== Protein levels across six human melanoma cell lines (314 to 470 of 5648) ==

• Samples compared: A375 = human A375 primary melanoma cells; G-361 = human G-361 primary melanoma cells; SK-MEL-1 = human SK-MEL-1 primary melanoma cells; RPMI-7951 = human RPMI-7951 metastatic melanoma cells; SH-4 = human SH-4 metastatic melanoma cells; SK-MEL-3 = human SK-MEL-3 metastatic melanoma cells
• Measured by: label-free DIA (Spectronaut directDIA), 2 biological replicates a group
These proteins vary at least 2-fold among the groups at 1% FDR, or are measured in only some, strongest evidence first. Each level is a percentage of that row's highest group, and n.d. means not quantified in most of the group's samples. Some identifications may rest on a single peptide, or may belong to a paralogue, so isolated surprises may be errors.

• MAGEC2 Melanoma-associated antigen C2 — A375 = 88, G-361 = 1, SK-MEL-1 = <1, RPMI-7951 = 100, SH-4 = <1, SK-MEL-3 = 3
• SOD3 Extracellular superoxide dismutase [Cu-Zn] — A375 = 100, G-361 = 3, SK-MEL-1 = 2, RPMI-7951 = 2, SH-4 = 5, SK-MEL-3 = n.d.
• PIK3CD Phosphatidylinositol 4,5-bisphosphate 3-kinase catalytic subunit delta isoform — A375 = 20, G-361 = 100, SK-MEL-1 = 66, RPMI-7951 = 29, SH-4 = 6, SK-MEL-3 = 8
• SLC12A7 Solute carrier family 12 member 7 — A375 = 11, G-361 = 37, SK-MEL-1 = 100, RPMI-7951 = 5, SH-4 = 31, SK-MEL-3 = 21
• CA5B Carbonic anhydrase 5B, mitochondrial — A375 = 100, G-361 = 3, SK-MEL-1 = 11, RPMI-7951 = 35, SH-4 = 12, SK-MEL-3 = 5
• PCOLCE Procollagen C-endopeptidase enhancer 1 — A375 = 31, G-361 = 2, SK-MEL-1 = 3, RPMI-7951 = 100, SH-4 = 6, SK-MEL-3 = <1
• NEFL Neurofilament light polypeptide — A375 = 10, G-361 = 23, SK-MEL-1 = 43, RPMI-7951 = 3, SH-4 = 8, SK-MEL-3 = 100
• NFKB2 Nuclear factor NF-kappa-B p100 subunit — A375 = 100, G-361 = 34, SK-MEL-1 = 7, RPMI-7951 = 51, SH-4 = 44, SK-MEL-3 = 17
• GK Glycerol kinase — A375 = 4, G-361 = 16, SK-MEL-1 = 22, RPMI-7951 = 15, SH-4 = 24, SK-MEL-3 = 100
• GLUL Glutamine synthetase — A375 = 14, G-361 = 96, SK-MEL-1 = 100, RPMI-7951 = 29, SH-4 = 2, SK-MEL-3 = 25
• LAPTM4B Lysosomal-associated transmembrane protein 4B — A375 = 4, G-361 = 28, SK-MEL-1 = 27, RPMI-7951 = n.d., SH-4 = 68, SK-MEL-3 = 100
• SELENBP1 Methanethiol oxidase — A375 = 7, G-361 = <1, SK-MEL-1 = 100, RPMI-7951 = 60, SH-4 = 5, SK-MEL-3 = n.d.
• CYP2S1 Cytochrome P450 2S1 — A375 = <1, G-361 = 70, SK-MEL-1 = 17, RPMI-7951 = 100, SH-4 = n.d., SK-MEL-3 = 94
• MYO5A Unconventional myosin-Va — A375 = 7, G-361 = 26, SK-MEL-1 = 100, RPMI-7951 = 12, SH-4 = 14, SK-MEL-3 = 33
• ABCD1 ATP-binding cassette sub-family D member 1 — A375 = 26, G-361 = 100, SK-MEL-1 = 42, RPMI-7951 = 9, SH-4 = 18, SK-MEL-3 = 77
• UPP1 Uridine phosphorylase 1 — A375 = 11, G-361 = 100, SK-MEL-1 = 9, RPMI-7951 = 16, SH-4 = 13, SK-MEL-3 = 74
• FDFT1 Squalene synthase — A375 = 5, G-361 = 6, SK-MEL-1 = 88, RPMI-7951 = 25, SH-4 = 100, SK-MEL-3 = 92
• MEOX2 Homeobox protein MOX-2 — A375 = 100, G-361 = n.d., SK-MEL-1 = 5, RPMI-7951 = <1, SH-4 = 12, SK-MEL-3 = 3
• PLEC Plectin — A375 = 39, G-361 = 36, SK-MEL-1 = 11, RPMI-7951 = 100, SH-4 = 8, SK-MEL-3 = 22
• NID1 Nidogen-1 — A375 = 24, G-361 = n.d., SK-MEL-1 = 7, RPMI-7951 = 100, SH-4 = 3, SK-MEL-3 = 5
• GNG2 Guanine nucleotide-binding protein G(I)/G(S)/G(O) subunit gamma-2 — A375 = 56, G-361 = 9, SK-MEL-1 = 4, RPMI-7951 = 100, SH-4 = 33, SK-MEL-3 = 27
• PTGS1 Prostaglandin G/H synthase 1 — A375 = 49, G-361 = <1, SK-MEL-1 = n.d., RPMI-7951 = 100, SH-4 = 17, SK-MEL-3 = n.d.
• C2orf69 Mitochondrial protein C2orf69 — A375 = 5, G-361 = 11, SK-MEL-1 = 18, RPMI-7951 = 15, SH-4 = 100, SK-MEL-3 = 9
• ANK3 Ankyrin-3 — A375 = 100, G-361 = 23, SK-MEL-1 = 4, RPMI-7951 = 14, SH-4 = 2, SK-MEL-3 = 6
• TUBB2B Tubulin beta-2B chain — A375 = 11, G-361 = 100, SK-MEL-1 = 77, RPMI-7951 = 26, SH-4 = <1, SK-MEL-3 = 2
• TSPAN7 Tetraspanin-7 — A375 = n.d., G-361 = 3, SK-MEL-1 = 56, RPMI-7951 = n.d., SH-4 = 100, SK-MEL-3 = 2
• TLNRD1 Talin rod domain-containing protein 1 — A375 = 5, G-361 = 12, SK-MEL-1 = 100, RPMI-7951 = 7, SH-4 = 38, SK-MEL-3 = 17
• GIPC3 PDZ domain-containing protein GIPC3 — A375 = 3, G-361 = 65, SK-MEL-1 = 100, RPMI-7951 = 58, SH-4 = 36, SK-MEL-3 = 11
• DIPK1B Divergent protein kinase domain 1B — A375 = 21, G-361 = 77, SK-MEL-1 = 100, RPMI-7951 = 3, SH-4 = 64, SK-MEL-3 = 32
• COL11A1 Collagen alpha-1(XI) chain — A375 = 1, G-361 = 77, SK-MEL-1 = 22, RPMI-7951 = 65, SH-4 = 77, SK-MEL-3 = 100
• RRAS Ras-related protein R-Ras — A375 = 10, G-361 = 20, SK-MEL-1 = 6, RPMI-7951 = 100, SH-4 = 6, SK-MEL-3 = 9
• PCLAF PCNA-associated factor — A375 = 4, G-361 = 22, SK-MEL-1 = 48, RPMI-7951 = 16, SH-4 = 100, SK-MEL-3 = 66
• MCTP2 Multiple C2 and transmembrane domain-containing protein 2 — A375 = 3, G-361 = 100, SK-MEL-1 = n.d., RPMI-7951 = 72, SH-4 = 9, SK-MEL-3 = 96
• IL1RAP Interleukin-1 receptor accessory protein — A375 = 9, G-361 = 26, SK-MEL-1 = 7, RPMI-7951 = 12, SH-4 = 100, SK-MEL-3 = 60
• CKS2 Cyclin-dependent kinases regulatory subunit 2 — A375 = 3, G-361 = 75, SK-MEL-1 = 29, RPMI-7951 = 20, SH-4 = 100, SK-MEL-3 = 36
• CTNNBIP1 Beta-catenin-interacting protein 1 — A375 = 7, G-361 = 10, SK-MEL-1 = 100, RPMI-7951 = 10, SH-4 = 19, SK-MEL-3 = 6
• BMPR2 Bone morphogenetic protein receptor type-2 — A375 = 66, G-361 = 22, SK-MEL-1 = 100, RPMI-7951 = 7, SH-4 = 35, SK-MEL-3 = 6
• SLC44A1 Choline transporter-like protein 1 — A375 = 42, G-361 = 100, SK-MEL-1 = 5, RPMI-7951 = 40, SH-4 = 21, SK-MEL-3 = 55
• FMN1 Formin-1 — A375 = 6, G-361 = 100, SK-MEL-1 = 40, RPMI-7951 = 4, SH-4 = 30, SK-MEL-3 = 41
• CPT1A Carnitine O-palmitoyltransferase 1, liver isoform — A375 = 45, G-361 = 47, SK-MEL-1 = 30, RPMI-7951 = 100, SH-4 = 4, SK-MEL-3 = 14
• OAS1 2'-5'-oligoadenylate synthase 1 — A375 = 1, G-361 = 13, SK-MEL-1 = 2, RPMI-7951 = 2, SH-4 = 6, SK-MEL-3 = 100
• ADGRG1 Adhesion G-protein coupled receptor G1 — A375 = 5, G-361 = 36, SK-MEL-1 = 100, RPMI-7951 = <1, SH-4 = 40, SK-MEL-3 = 3
• METTL9 Protein-L-histidine N-pros-methyltransferase — A375 = 6, G-361 = 15, SK-MEL-1 = 100, RPMI-7951 = 3, SH-4 = 97, SK-MEL-3 = 11
• HNMT Histamine N-methyltransferase — A375 = 23, G-361 = 52, SK-MEL-1 = 4, RPMI-7951 = 51, SH-4 = n.d., SK-MEL-3 = 100
• PROCR Endothelial protein C receptor — A375 = 32, G-361 = 35, SK-MEL-1 = 14, RPMI-7951 = 100, SH-4 = 10, SK-MEL-3 = 4
• TPM1 Tropomyosin alpha-1 chain — A375 = 6, G-361 = 10, SK-MEL-1 = 10, RPMI-7951 = 100, SH-4 = 7, SK-MEL-3 = 6
• MAPT Microtubule-associated protein tau — A375 = 3, G-361 = 100, SK-MEL-1 = 3, RPMI-7951 = 4, SH-4 = 10, SK-MEL-3 = 2
• ALDH2 Aldehyde dehydrogenase, mitochondrial — A375 = 36, G-361 = 10, SK-MEL-1 = 100, RPMI-7951 = 13, SH-4 = 64, SK-MEL-3 = 8
• ST3GAL6 Type 2 lactosamine alpha-2,3-sialyltransferase — A375 = 4, G-361 = 75, SK-MEL-1 = 91, RPMI-7951 = 23, SH-4 = 100, SK-MEL-3 = 54
• ADARB1 Double-stranded RNA-specific editase 1 — A375 = 7, G-361 = 15, SK-MEL-1 = 100, RPMI-7951 = 6, SH-4 = 21, SK-MEL-3 = 7
• CCDC9B Coiled-coil domain-containing protein 9B — A375 = 72, G-361 = 100, SK-MEL-1 = 6, RPMI-7951 = 67, SH-4 = 13, SK-MEL-3 = 54
• NFATC2 Nuclear factor of activated T-cells, cytoplasmic 2 — A375 = 67, G-361 = 4, SK-MEL-1 = 100, RPMI-7951 = 15, SH-4 = 23, SK-MEL-3 = 57
• PADI3 Protein-arginine deiminase type-3 — A375 = <1, G-361 = n.d., SK-MEL-1 = 100, RPMI-7951 = 9, SH-4 = n.d., SK-MEL-3 = n.d.
• OAS3 2'-5'-oligoadenylate synthase 3 — A375 = 22, G-361 = 13, SK-MEL-1 = 10, RPMI-7951 = 40, SH-4 = 20, SK-MEL-3 = 100
• CTSA Lysosomal protective protein — A375 = 4, G-361 = 14, SK-MEL-1 = 15, RPMI-7951 = 12, SH-4 = 27, SK-MEL-3 = 100
• DHFR Dihydrofolate reductase — A375 = 3, G-361 = 26, SK-MEL-1 = 58, RPMI-7951 = 13, SH-4 = 100, SK-MEL-3 = 28
• FMO3 Flavin-containing monooxygenase 3 — A375 = <1, G-361 = 3, SK-MEL-1 = 2, RPMI-7951 = 100, SH-4 = <1, SK-MEL-3 = 4
• STX7 Syntaxin-7 — A375 = 7, G-361 = 48, SK-MEL-1 = 100, RPMI-7951 = 23, SH-4 = 52, SK-MEL-3 = 72
• GAA Lysosomal alpha-glucosidase — A375 = 69, G-361 = 39, SK-MEL-1 = 9, RPMI-7951 = 33, SH-4 = 86, SK-MEL-3 = 100
• PAEP Glycodelin — A375 = n.d., G-361 = 100, SK-MEL-1 = 21, RPMI-7951 = n.d., SH-4 = 5, SK-MEL-3 = 1
• MAFF Transcription factor MafF — A375 = 9, G-361 = 42, SK-MEL-1 = 35, RPMI-7951 = 15, SH-4 = 28, SK-MEL-3 = 100
• SLC9A3 Sodium/hydrogen exchanger 3 — A375 = 100, G-361 = <1, SK-MEL-1 = 29, RPMI-7951 = 3, SH-4 = <1, SK-MEL-3 = 3
• MSRB2 Methionine-R-sulfoxide reductase B2, mitochondrial — A375 = 7, G-361 = 25, SK-MEL-1 = 100, RPMI-7951 = 27, SH-4 = 50, SK-MEL-3 = 35
• HYI Putative hydroxypyruvate isomerase — A375 = 30, G-361 = 7, SK-MEL-1 = 10, RPMI-7951 = 100, SH-4 = n.d., SK-MEL-3 = 52
• MYO1B Unconventional myosin-Ib — A375 = 9, G-361 = 18, SK-MEL-1 = 14, RPMI-7951 = 100, SH-4 = 36, SK-MEL-3 = 25
• CFDP1 Craniofacial development protein 1 — A375 = 80, G-361 = 26, SK-MEL-1 = 63, RPMI-7951 = 100, SH-4 = 28, SK-MEL-3 = 8
• FOXM1 Forkhead box protein M1 — A375 = 2, G-361 = 5, SK-MEL-1 = 27, RPMI-7951 = 100, SH-4 = 21, SK-MEL-3 = 7
• ACSL1 Long-chain-fatty-acid--CoA ligase 1 — A375 = 17, G-361 = 46, SK-MEL-1 = 92, RPMI-7951 = 11, SH-4 = 59, SK-MEL-3 = 100
• KCNN4 Intermediate conductance calcium-activated potassium channel protein 4 — A375 = 100, G-361 = 11, SK-MEL-1 = 87, RPMI-7951 = 78, SH-4 = n.d., SK-MEL-3 = 3
• LRCH2 Leucine-rich repeat and calponin homology domain-containing protein 2 — A375 = 4, G-361 = 4, SK-MEL-1 = 5, RPMI-7951 = 67, SH-4 = 22, SK-MEL-3 = 100
• PXYLP1 2-phosphoxylose phosphatase 1 — A375 = 100, G-361 = 3, SK-MEL-1 = n.d., RPMI-7951 = 11, SH-4 = 3, SK-MEL-3 = n.d.
• FOXO1 Forkhead box protein O1 — A375 = 100, G-361 = 52, SK-MEL-1 = 20, RPMI-7951 = 3, SH-4 = 28, SK-MEL-3 = 26
• ADGRE5 Adhesion G protein-coupled receptor E5 — A375 = 40, G-361 = 16, SK-MEL-1 = 8, RPMI-7951 = 100, SH-4 = 18, SK-MEL-3 = 38
• THBS2 Thrombospondin-2 — A375 = 8, G-361 = 3, SK-MEL-1 = 27, RPMI-7951 = 79, SH-4 = 100, SK-MEL-3 = 9
• ERBB3 Receptor tyrosine-protein kinase erbB-3 — A375 = 75, G-361 = 40, SK-MEL-1 = 16, RPMI-7951 = 6, SH-4 = 38, SK-MEL-3 = 100
• FKBP9 Peptidyl-prolyl cis-trans isomerase FKBP9 — A375 = 8, G-361 = 32, SK-MEL-1 = 15, RPMI-7951 = 49, SH-4 = 15, SK-MEL-3 = 100
• GNA12 Guanine nucleotide-binding protein subunit alpha-12 — A375 = 21, G-361 = 34, SK-MEL-1 = 6, RPMI-7951 = 100, SH-4 = 23, SK-MEL-3 = 40
• IFIT2 Interferon-induced protein with tetratricopeptide repeats 2 — A375 = 10, G-361 = 5, SK-MEL-1 = 9, RPMI-7951 = 25, SH-4 = 15, SK-MEL-3 = 100
• FAR2 Fatty acyl-CoA reductase 2 — A375 = 6, G-361 = 100, SK-MEL-1 = 30, RPMI-7951 = 5, SH-4 = 33, SK-MEL-3 = 27
• LY6E Lymphocyte antigen 6E — A375 = 5, G-361 = 40, SK-MEL-1 = 33, RPMI-7951 = n.d., SH-4 = 100, SK-MEL-3 = 61
• P3H1 Prolyl 3-hydroxylase 1 — A375 = 31, G-361 = 30, SK-MEL-1 = 7, RPMI-7951 = 100, SH-4 = 16, SK-MEL-3 = 42
• CD70 CD70 antigen — A375 = 34, G-361 = 100, SK-MEL-1 = 29, RPMI-7951 = <1, SH-4 = 61, SK-MEL-3 = 78
• NQO2 Ribosyldihydronicotinamide dehydrogenase [quinone] — A375 = 38, G-361 = 100, SK-MEL-1 = 14, RPMI-7951 = 12, SH-4 = 62, SK-MEL-3 = 8
• HTATIP2 Protein HTATIP2 — A375 = 11, G-361 = 59, SK-MEL-1 = 42, RPMI-7951 = 35, SH-4 = 9, SK-MEL-3 = 100
• MGAT1 Alpha-1,3-mannosyl-glycoprotein 2-beta-N-acetylglucosaminyltransferase — A375 = 8, G-361 = 19, SK-MEL-1 = 29, RPMI-7951 = 42, SH-4 = 94, SK-MEL-3 = 100
• ACSS3 Acyl-CoA synthetase short-chain family member 3, mitochondrial — A375 = 64, G-361 = n.d., SK-MEL-1 = 100, RPMI-7951 = 3, SH-4 = n.d., SK-MEL-3 = n.d.
• INA Alpha-internexin — A375 = 17, G-361 = 23, SK-MEL-1 = 38, RPMI-7951 = 75, SH-4 = 4, SK-MEL-3 = 100
• SERPINB7 Serpin B7 — A375 = 17, G-361 = n.d., SK-MEL-1 = 3, RPMI-7951 = 100, SH-4 = 8, SK-MEL-3 = 17
• GNAO1 Guanine nucleotide-binding protein G(o) subunit alpha — A375 = 100, G-361 = 59, SK-MEL-1 = 7, RPMI-7951 = 56, SH-4 = 38, SK-MEL-3 = 10
• ANXA2 Annexin A2 — A375 = 16, G-361 = 20, SK-MEL-1 = 16, RPMI-7951 = 100, SH-4 = 10, SK-MEL-3 = 76
• RGS10 Regulator of G-protein signaling 10 — A375 = 15, G-361 = 49, SK-MEL-1 = 100, RPMI-7951 = 14, SH-4 = 24, SK-MEL-3 = 8
• MTRR Methionine synthase reductase — A375 = 34, G-361 = 100, SK-MEL-1 = 37, RPMI-7951 = 7, SH-4 = 41, SK-MEL-3 = 33
• ARMC9 LisH domain-containing protein ARMC9 — A375 = 9, G-361 = 35, SK-MEL-1 = 12, RPMI-7951 = 36, SH-4 = 100, SK-MEL-3 = 17
• GNPTAB N-acetylglucosamine-1-phosphotransferase subunits alpha/beta — A375 = 6, G-361 = 58, SK-MEL-1 = 33, RPMI-7951 = 6, SH-4 = 100, SK-MEL-3 = 57
• FAH Fumarylacetoacetase — A375 = 11, G-361 = 19, SK-MEL-1 = 53, RPMI-7951 = 40, SH-4 = 13, SK-MEL-3 = 100
• DTWD2 tRNA-uridine aminocarboxypropyltransferase 2 — A375 = 15, G-361 = 15, SK-MEL-1 = 13, RPMI-7951 = 7, SH-4 = 100, SK-MEL-3 = 8
• PSRC1 Proline/serine-rich coiled-coil protein 1 — A375 = 6, G-361 = 44, SK-MEL-1 = 31, RPMI-7951 = 56, SH-4 = 100, SK-MEL-3 = 25
• ITGA2 Integrin alpha-2 — A375 = 26, G-361 = 18, SK-MEL-1 = 6, RPMI-7951 = 100, SH-4 = 33, SK-MEL-3 = 15
• CST7 Cystatin-F — A375 = 4, G-361 = 33, SK-MEL-1 = 11, RPMI-7951 = 100, SH-4 = 2, SK-MEL-3 = 2
• RAD52 DNA repair protein RAD52 homolog — A375 = 25, G-361 = 28, SK-MEL-1 = 100, RPMI-7951 = 5, SH-4 = 16, SK-MEL-3 = 50
• ABLIM1 Actin-binding LIM protein 1 — A375 = 7, G-361 = 13, SK-MEL-1 = 100, RPMI-7951 = 2, SH-4 = 40, SK-MEL-3 = 2
• TSPAN14 Tetraspanin-14 — A375 = 18, G-361 = 7, SK-MEL-1 = 67, RPMI-7951 = 21, SH-4 = 100, SK-MEL-3 = 9
• L3MBTL4 Lethal(3)malignant brain tumor-like protein 4 — A375 = n.d., G-361 = 1, SK-MEL-1 = 2, RPMI-7951 = 100, SH-4 = n.d., SK-MEL-3 = 62
• FKBP5 Peptidyl-prolyl cis-trans isomerase FKBP5 — A375 = 44, G-361 = 25, SK-MEL-1 = 100, RPMI-7951 = 2, SH-4 = 89, SK-MEL-3 = 11
• ENG Endoglin — A375 = 30, G-361 = 31, SK-MEL-1 = 8, RPMI-7951 = 100, SH-4 = 34, SK-MEL-3 = 80
• IVNS1ABP Influenza virus NS1A-binding protein — A375 = 31, G-361 = 100, SK-MEL-1 = 67, RPMI-7951 = 13, SH-4 = 55, SK-MEL-3 = 8
• DNAJC6 Auxilin — A375 = 100, G-361 = 14, SK-MEL-1 = 3, RPMI-7951 = 26, SH-4 = 3, SK-MEL-3 = 3
• SCARB1 Scavenger receptor class B member 1 — A375 = 5, G-361 = 43, SK-MEL-1 = 100, RPMI-7951 = 4, SH-4 = 26, SK-MEL-3 = 83
• GALNT2 Polypeptide N-acetylgalactosaminyltransferase 2 — A375 = 76, G-361 = 70, SK-MEL-1 = 9, RPMI-7951 = 43, SH-4 = 26, SK-MEL-3 = 100
• ANKRD39 Ankyrin repeat domain-containing protein 39 — A375 = 2, G-361 = 15, SK-MEL-1 = 100, RPMI-7951 = 4, SH-4 = 25, SK-MEL-3 = 10
• L3HYPDH Trans-3-hydroxy-L-proline dehydratase — A375 = 58, G-361 = 26, SK-MEL-1 = 3, RPMI-7951 = 100, SH-4 = 14, SK-MEL-3 = 63
• SH3BGRL2 SH3 domain-binding glutamic acid-rich-like protein 2 — A375 = 77, G-361 = 66, SK-MEL-1 = 100, RPMI-7951 = 6, SH-4 = 59, SK-MEL-3 = 46
• RAB32 Ras-related protein Rab-32 — A375 = 5, G-361 = 68, SK-MEL-1 = 51, RPMI-7951 = 16, SH-4 = 39, SK-MEL-3 = 100
• NT5E 5'-nucleotidase — A375 = 16, G-361 = 9, SK-MEL-1 = 5, RPMI-7951 = 100, SH-4 = 7, SK-MEL-3 = 14
• CD99 CD99 antigen — A375 = 8, G-361 = 13, SK-MEL-1 = 60, RPMI-7951 = 100, SH-4 = 63, SK-MEL-3 = 40
• RFTN1 Raftlin — A375 = 5, G-361 = 14, SK-MEL-1 = 3, RPMI-7951 = 100, SH-4 = 15, SK-MEL-3 = 4
• PAG1 Phosphoprotein associated with glycosphingolipid-enriched microdomains 1 — A375 = 8, G-361 = 100, SK-MEL-1 = 29, RPMI-7951 = 71, SH-4 = 39, SK-MEL-3 = 66
• OCC1 Overexpressed in colon carcinoma 1 protein — A375 = 8, G-361 = 18, SK-MEL-1 = n.d., RPMI-7951 = 100, SH-4 = 5, SK-MEL-3 = 90
• AMDHD2 N-acetylglucosamine-6-phosphate deacetylase — A375 = 24, G-361 = 74, SK-MEL-1 = 100, RPMI-7951 = 10, SH-4 = 51, SK-MEL-3 = 60
• PSMB9 Proteasome subunit beta type-9 — A375 = 37, G-361 = 45, SK-MEL-1 = 8, RPMI-7951 = 100, SH-4 = 53, SK-MEL-3 = 45
• DKK1 Dickkopf-related protein 1 — A375 = n.d., G-361 = <1, SK-MEL-1 = 6, RPMI-7951 = n.d., SH-4 = n.d., SK-MEL-3 = 100
• ZFYVE16 Zinc finger FYVE domain-containing protein 16 — A375 = 14, G-361 = 95, SK-MEL-1 = 36, RPMI-7951 = 12, SH-4 = 21, SK-MEL-3 = 100
• TM4SF1 Transmembrane 4 L6 family member 1 — A375 = 100, G-361 = n.d., SK-MEL-1 = n.d., RPMI-7951 = 4, SH-4 = <1, SK-MEL-3 = n.d.
• IFI44 Interferon-induced protein 44 — A375 = 6, G-361 = 3, SK-MEL-1 = 7, RPMI-7951 = 37, SH-4 = 3, SK-MEL-3 = 100
• LGALS3 Galectin-3 — A375 = 11, G-361 = 81, SK-MEL-1 = 96, RPMI-7951 = 19, SH-4 = 100, SK-MEL-3 = 89
• SNX24 Sorting nexin-24 — A375 = 98, G-361 = 89, SK-MEL-1 = 6, RPMI-7951 = 51, SH-4 = 49, SK-MEL-3 = 100
• CDH13 Cadherin-13 — A375 = 100, G-361 = 3, SK-MEL-1 = n.d., RPMI-7951 = 60, SH-4 = n.d., SK-MEL-3 = n.d.
• EDNRB Endothelin receptor type B — A375 = 11, G-361 = 10, SK-MEL-1 = 19, RPMI-7951 = 4, SH-4 = 25, SK-MEL-3 = 100
• E2F1 Transcription factor E2F1 — A375 = 1, G-361 = 1, SK-MEL-1 = 7, RPMI-7951 = n.d., SH-4 = n.d., SK-MEL-3 = 100
• TAX1BP1 Tax1-binding protein 1 — A375 = 9, G-361 = 30, SK-MEL-1 = 27, RPMI-7951 = 9, SH-4 = 9, SK-MEL-3 = 100
• VIM Vimentin — A375 = 21, G-361 = 12, SK-MEL-1 = 15, RPMI-7951 = 100, SH-4 = 19, SK-MEL-3 = 11
• ACSF2 Medium-chain acyl-CoA ligase ACSF2, mitochondrial — A375 = 17, G-361 = 100, SK-MEL-1 = 10, RPMI-7951 = 39, SH-4 = 12, SK-MEL-3 = 26
• AEBP1 Adipocyte enhancer-binding protein 1 — A375 = 11, G-361 = 4, SK-MEL-1 = 20, RPMI-7951 = 100, SH-4 = 29, SK-MEL-3 = 45
• TTYH2 Protein tweety homolog 2 — A375 = 1, G-361 = 5, SK-MEL-1 = 5, RPMI-7951 = 100, SH-4 = 15, SK-MEL-3 = 5
• CELF2 CUGBP Elav-like family member 2 — A375 = 2, G-361 = 15, SK-MEL-1 = 100, RPMI-7951 = 13, SH-4 = 33, SK-MEL-3 = 17
• LRP10 Low-density lipoprotein receptor-related protein 10 — A375 = 8, G-361 = 39, SK-MEL-1 = 58, RPMI-7951 = 23, SH-4 = 30, SK-MEL-3 = 100
• VLDLR Very low-density lipoprotein receptor — A375 = 2, G-361 = 30, SK-MEL-1 = 24, RPMI-7951 = 26, SH-4 = 41, SK-MEL-3 = 100
• MTAP S-methyl-5'-thioadenosine phosphorylase — A375 = 100, G-361 = 9, SK-MEL-1 = 12, RPMI-7951 = 9, SH-4 = <1, SK-MEL-3 = 9
• JAM3 Junctional adhesion molecule C — A375 = 9, G-361 = 14, SK-MEL-1 = 100, RPMI-7951 = 33, SH-4 = 3, SK-MEL-3 = 32
• FXYD3 FXYD domain-containing ion transport regulator 3 — A375 = 44, G-361 = 5, SK-MEL-1 = 100, RPMI-7951 = n.d., SH-4 = n.d., SK-MEL-3 = 8
• WIPI1 WD repeat domain phosphoinositide-interacting protein 1 — A375 = 20, G-361 = 100, SK-MEL-1 = 19, RPMI-7951 = 13, SH-4 = 21, SK-MEL-3 = 8
• PITPNC1 Cytoplasmic phosphatidylinositol transfer protein 1 — A375 = 100, G-361 = 9, SK-MEL-1 = 12, RPMI-7951 = 33, SH-4 = 18, SK-MEL-3 = 10
• NBEA Neurobeachin — A375 = 100, G-361 = 63, SK-MEL-1 = 29, RPMI-7951 = 55, SH-4 = 62, SK-MEL-3 = 7
• SYNJ2 Synaptojanin-2 — A375 = 71, G-361 = 8, SK-MEL-1 = 24, RPMI-7951 = 100, SH-4 = 26, SK-MEL-3 = 25
• CDC42EP1 Cdc42 effector protein 1 — A375 = 5, G-361 = 5, SK-MEL-1 = 6, RPMI-7951 = 100, SH-4 = n.d., SK-MEL-3 = n.d.
• GYG2 Glycogenin-2 — A375 = 3, G-361 = 35, SK-MEL-1 = 100, RPMI-7951 = 5, SH-4 = 91, SK-MEL-3 = 13
• ENO2 Gamma-enolase — A375 = 13, G-361 = 17, SK-MEL-1 = 100, RPMI-7951 = 12, SH-4 = 36, SK-MEL-3 = 33
• KHDRBS3 KH domain-containing, RNA-binding, signal transduction-associated protein 3 — A375 = 20, G-361 = 16, SK-MEL-1 = 10, RPMI-7951 = 57, SH-4 = 34, SK-MEL-3 = 100
• ACSS1 Acetyl-coenzyme A synthetase 2-like, mitochondrial — A375 = 10, G-361 = 37, SK-MEL-1 = 7, RPMI-7951 = 9, SH-4 = 14, SK-MEL-3 = 100
• SOX10 Transcription factor SOX-10 — A375 = 100, G-361 = 74, SK-MEL-1 = 75, RPMI-7951 = 7, SH-4 = 73, SK-MEL-3 = 69
• TRIM62 E3 ubiquitin-protein ligase TRIM62 — A375 = 100, G-361 = 68, SK-MEL-1 = 3, RPMI-7951 = 4, SH-4 = 8, SK-MEL-3 = 7
• EEF1A2 Elongation factor 1-alpha 2 — A375 = 28, G-361 = 23, SK-MEL-1 = 48, RPMI-7951 = 7, SH-4 = 100, SK-MEL-3 = 19
• FTL Ferritin light chain — A375 = 16, G-361 = 28, SK-MEL-1 = 62, RPMI-7951 = 100, SH-4 = 7, SK-MEL-3 = 14
• ABCC5 ATP-binding cassette sub-family C member 5 — A375 = 20, G-361 = 77, SK-MEL-1 = 78, RPMI-7951 = 7, SH-4 = 100, SK-MEL-3 = 70
• SDHAF3 Succinate dehydrogenase assembly factor 3, mitochondrial — A375 = 5, G-361 = 72, SK-MEL-1 = 43, RPMI-7951 = 9, SH-4 = 100, SK-MEL-3 = 67
• CYP2U1 Cytochrome P450 2U1 — A375 = 4, G-361 = 26, SK-MEL-1 = 41, RPMI-7951 = 27, SH-4 = 22, SK-MEL-3 = 100
• PCM1 Pericentriolar material 1 protein — A375 = 26, G-361 = 10, SK-MEL-1 = 77, RPMI-7951 = 37, SH-4 = 100, SK-MEL-3 = 75